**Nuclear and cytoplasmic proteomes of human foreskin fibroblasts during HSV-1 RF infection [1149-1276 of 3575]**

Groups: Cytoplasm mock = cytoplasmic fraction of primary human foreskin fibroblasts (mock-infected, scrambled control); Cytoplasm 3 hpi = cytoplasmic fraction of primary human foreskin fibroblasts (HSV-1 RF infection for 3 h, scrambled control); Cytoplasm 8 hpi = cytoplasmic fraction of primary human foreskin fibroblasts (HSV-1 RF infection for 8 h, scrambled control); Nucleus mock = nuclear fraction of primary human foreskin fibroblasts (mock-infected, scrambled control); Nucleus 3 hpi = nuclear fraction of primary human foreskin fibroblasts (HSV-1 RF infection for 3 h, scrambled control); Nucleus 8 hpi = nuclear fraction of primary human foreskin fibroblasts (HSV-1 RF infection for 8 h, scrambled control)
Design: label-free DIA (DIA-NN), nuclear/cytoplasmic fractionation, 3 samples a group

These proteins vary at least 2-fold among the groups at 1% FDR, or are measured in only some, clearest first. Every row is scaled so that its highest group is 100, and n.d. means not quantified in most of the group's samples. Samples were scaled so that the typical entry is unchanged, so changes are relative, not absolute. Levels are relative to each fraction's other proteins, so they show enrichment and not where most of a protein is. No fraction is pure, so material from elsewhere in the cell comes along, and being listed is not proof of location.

gene_name,description,Cytoplasm mock,Cytoplasm 3 hpi,Cytoplasm 8 hpi,Nucleus mock,Nucleus 3 hpi,Nucleus 8 hpi
UBLCP1,Ubiquitin-like domain-containing CTD phosphatase 1,90,97,100,58,50,17
EEA1,Early endosome antigen 1,83,100,77,13,9,8
PTGR1,Prostaglandin reductase 1,100,91,91,11,26,n.d.
NEK7,Serine/threonine-protein kinase Nek7,100,87,95,13,17,12
VCL,Vinculin,94,96,100,23,29,35
HLA-B,"HLA class I histocompatibility antigen, B alpha chain",97,100,63,15,10,14
HSPA9,"Stress-70 protein, mitochondrial",93,100,91,23,17,25
PRAF2,PRA1 family protein 2,91,86,100,20,13,25
MAP2K1,Dual specificity mitogen-activated protein kinase kinase 1,95,100,95,16,14,n.d.
UBXN4,UBX domain-containing protein 4,91,97,100,15,n.d.,n.d.
ESYT1,Extended synaptotagmin-1,89,93,100,26,20,23
GIPC1,PDZ domain-containing protein GIPC1,24,28,24,92,100,74
ERGIC1,Endoplasmic reticulum-Golgi intermediate compartment protein 1,100,85,98,27,17,28
SLC5A3,Sodium/myo-inositol cotransporter,14,12,15,84,100,93
LAMTOR3,Ragulator complex protein LAMTOR3,16,21,21,100,88,98
FAM120C,Constitutive coactivator of PPAR-gamma-like protein 2,23,19,18,30,55,100
TMEM30A,Cell cycle control protein 50A,26,26,21,100,100,99
GALNS,N-acetylgalactosamine-6-sulfatase,23,24,27,85,90,100
RUVBL1,RuvB-like 1,25,26,31,100,91,42
ZMYND8,MYND-type zinc finger-containing chromatin reader ZMYND8,n.d.,n.d.,8,90,100,66
TBCD,Tubulin-specific chaperone D,94,92,100,6,10,15
RPP40,Ribonuclease P protein subunit p40,10,7,16,78,100,39
SBDS,Ribosome maturation protein SBDS,97,100,90,10,15,13
IDE,Insulin-degrading enzyme,70,72,74,12,n.d.,100
RTN3,Reticulon-3,84,81,100,8,12,12
PDLIM1,PDZ and LIM domain protein 1,100,94,98,16,17,30
SCCPDH,Saccharopine dehydrogenase-like oxidoreductase,93,87,100,24,25,39
RIF1,Telomere-associated protein RIF1,n.d.,14,18,92,100,41
SPTBN1,"Spectrin beta chain, non-erythrocytic 1",26,27,24,79,86,100
NUCB2,Nucleobindin-2,83,100,83,14,8,10
BLVRB,Flavin reductase (NADPH),92,100,92,17,23,20
CLIC4,Chloride intracellular channel protein 4,94,100,87,20,21,28
POP4,Ribonuclease P protein subunit p29,13,13,18,97,100,52
PABPC1,Polyadenylate-binding protein 1,29,24,24,20,60,100
SLC1A5,Neutral amino acid transporter B(0),24,25,23,88,73,100
TMEM11,"Transmembrane protein 11, mitochondrial",20,20,22,57,64,100
VARS1,Valine--tRNA ligase,94,95,100,16,16,23
YPEL5,Protein yippee-like 5,16,11,18,81,100,n.d.
HLA-A,"HLA class I histocompatibility antigen, A alpha chain",95,100,89,33,16,20
MAPK3,Mitogen-activated protein kinase 3,84,90,100,14,14,15
COL6A1,Collagen alpha-1(VI) chain,45,31,15,100,74,88
AKAP12,A-kinase anchor protein 12,63,100,56,9,9,11
RAPH1,Ras-associated and pleckstrin homology domains-containing protein 1,100,95,99,15,15,20
SAMD1,Sterile alpha motif domain-containing protein 1,12,8,11,100,99,57
SPOUT1,28S rRNA (uridine-N(3))-methyltransferase,n.d.,n.d.,17,98,100,83
SRI,Sorcin,100,98,98,9,n.d.,13
COL6A3,Collagen alpha-3(VI) chain,42,25,18,100,78,94
HADH,"Hydroxyacyl-coenzyme A dehydrogenase, mitochondrial",98,94,100,15,13,8
SCAMP2,Secretory carrier-associated membrane protein 2,84,81,100,20,12,18
DARS1,"Aspartate--tRNA ligase, cytoplasmic",97,97,100,30,21,25
SGTA,Small glutamine-rich tetratricopeptide repeat-containing protein alpha,98,100,99,11,n.d.,n.d.
SMARCA2,SWI/SNF-related matrix-associated actin-dependent regulator of chromatin subfamily A member 2,14,3,9,91,100,38
ZC3H13,Zinc finger CCCH domain-containing protein 13,n.d.,22,4,100,94,68
TRMT1L,tRNA (guanine(27)-N(2))-dimethyltransferase,15,17,24,88,100,50
CDK19,Cyclin-dependent kinase 19,11,n.d.,9,78,100,48
DECR1,"2,4-dienoyl-CoA reductase [(3E)-enoyl-CoA-producing], mitochondrial",99,94,100,22,19,33
ERP44,Endoplasmic reticulum resident protein 44,97,100,96,31,21,26
RANBP9,Ran-binding protein 9,23,20,30,95,100,54
MTX1,Metaxin-1,23,22,22,77,88,100
PTRH1,Peptidyl-tRNA hydrolase,19,23,22,88,100,89
NUCKS1,Nuclear ubiquitous casein and cyclin-dependent kinase substrate 1,65,97,100,15,10,16
CCDC134,Coiled-coil domain-containing protein 134,94,97,100,11,n.d.,n.d.
RARS1,"Arginine--tRNA ligase, cytoplasmic",95,96,100,32,20,28
LAP3,Cytosol aminopeptidase,94,94,100,13,22,14
OSTF1,Osteoclast-stimulating factor 1,92,88,100,n.d.,n.d.,16
AHCYL2,Adenosylhomocysteinase 3,16,15,17,n.d.,100,85
MYO1B,Unconventional myosin-Ib,25,25,26,100,84,85
FARSB,Phenylalanine--tRNA ligase beta subunit,88,89,100,17,16,20
CLTC,Clathrin heavy chain 1,24,24,25,66,70,100
TM9SF4,Transmembrane 9 superfamily member 4,24,25,27,100,94,95
WIPI1,WD repeat domain phosphoinositide-interacting protein 1,90,88,100,n.d.,12,12
DDX51,ATP-dependent RNA helicase DDX51,n.d.,n.d.,6,86,100,83
PEF1,Peflin,100,90,98,38,13,56
ARHGAP18,Rho GTPase-activating protein 18,96,100,96,12,n.d.,n.d.
TRAP1,"Heat shock protein 75 kDa, mitochondrial",96,99,100,15,16,26
SHMT2,"Serine hydroxymethyltransferase, mitochondrial",92,91,100,22,20,22
RAB14,Ras-related protein Rab-14,97,93,100,26,19,24
MYO1D,Unconventional myosin-Id,25,23,25,100,94,90
IARS2,"Isoleucine--tRNA ligase, mitochondrial",100,89,93,21,13,25
LRPAP1,Alpha-2-macroglobulin receptor-associated protein,99,96,100,21,17,21
MARCKSL1,MARCKS-related protein,96,100,94,18,n.d.,7
FERMT2,Fermitin family homolog 2,100,93,97,21,22,22
MTHFD1L,"Monofunctional C1-tetrahydrofolate synthase, mitochondrial",93,100,99,22,17,32
RFC2,Replication factor C subunit 2,26,28,32,99,100,43
PDCD6,Programmed cell death protein 6,99,98,100,14,14,46
IDI1,Isopentenyl-diphosphate Delta-isomerase 1,100,89,98,n.d.,19,23
SCP2,Sterol carrier protein 2,100,100,96,19,22,19
RELCH,RAB11-binding protein RELCH,91,97,100,18,n.d.,21
ANAPC7,Anaphase-promoting complex subunit 7,19,20,25,91,100,46
PPL,Periplakin,23,25,20,45,42,100
CSNK1G1/CSNK1G3,Casein kinase I isoform gamma-1,14,n.d.,13,84,100,70
ZNF384,Zinc finger protein 384,11,14,n.d.,58,76,100
SORBS3,Vinexin,26,26,28,79,96,100
VPS26C,Vacuolar protein sorting-associated protein 26C,93,93,100,22,13,n.d.
TPD52L2,Tumor protein D54,60,100,56,9,11,13
NEK9,Serine/threonine-protein kinase Nek9,99,99,100,19,18,21
RAB21,Ras-related protein Rab-21,95,91,100,24,21,29
CEBPB,CCAAT/enhancer-binding protein beta,18,18,12,64,49,100
SLC30A5,Proton-coupled zinc antiporter SLC30A5,10,14,14,100,86,75
POLR1C,DNA-directed RNA polymerases I and III subunit RPAC1,26,28,33,84,100,78
KRI1,Protein KRI1 homolog,n.d.,n.d.,10,100,69,62
LOX,Protein-lysine 6-oxidase,100,85,22,68,44,21
DAZAP1,DAZ-associated protein 1,19,21,24,88,100,62
NANS,N-acetylneuraminate-9-phosphate synthase,94,91,100,7,17,6
AGPAT5,1-acyl-sn-glycerol-3-phosphate acyltransferase epsilon,15,12,16,52,82,100
GMPPA,Mannose-1-phosphate guanylyltransferase regulatory subunit alpha,100,88,95,16,22,25
PHYKPL,5-phosphohydroxy-L-lysine phospho-lyase,19,17,29,100,83,55
PPP1R18,Phostensin,92,96,100,19,n.d.,20
HIBADH,"3-hydroxyisobutyrate dehydrogenase, mitochondrial",100,93,82,11,11,18
TNPO3,Transportin-3,99,94,100,21,20,18
OSBPL9,Oxysterol-binding protein-related protein 9,100,91,97,8,n.d.,n.d.
CLTCL1/CLTC,Clathrin heavy chain 2,25,22,26,69,71,100
ACTB/ACTG1,"Actin, cytoplasmic 1",15,14,19,75,88,100
ATL2,Atlastin-2,86,95,100,5,8,n.d.
UPF1,Regulator of nonsense transcripts 1,92,98,100,84,21,52
NT5C,"5'(3')-deoxyribonucleotidase, cytosolic type",85,100,79,14,13,15
PON2,Serum paraoxonase/arylesterase 2,88,89,100,13,n.d.,10
CSNK1G2/CSNK1G1/CSNK1G3,Casein kinase I isoform gamma-2,n.d.,n.d.,15,95,89,100
MECP2,Methyl-CpG-binding protein 2,22,24,22,63,76,100
NXN,Nucleoredoxin,86,100,90,18,10,12
UAP1L1,UDP-N-acetylhexosamine pyrophosphorylase-like protein 1,95,96,100,21,7,n.d.
PIK3C2A,Phosphatidylinositol 4-phosphate 3-kinase C2 domain-containing subunit alpha,23,22,22,64,65,100
CPNE3,Copine-3,100,97,99,14,18,26
CANX,Calnexin,88,100,85,22,14,23
LRCH1,Leucine-rich repeat and calponin homology domain-containing protein 1,20,21,21,79,90,100
KMT2A,Histone-lysine N-methyltransferase 2A,n.d.,n.d.,9,87,100,63
PTBP3,Polypyrimidine tract-binding protein 3,19,17,18,78,97,100
FNTA,Protein farnesyltransferase/geranylgeranyltransferase type-1 subunit alpha,100,94,100,16,15,n.d.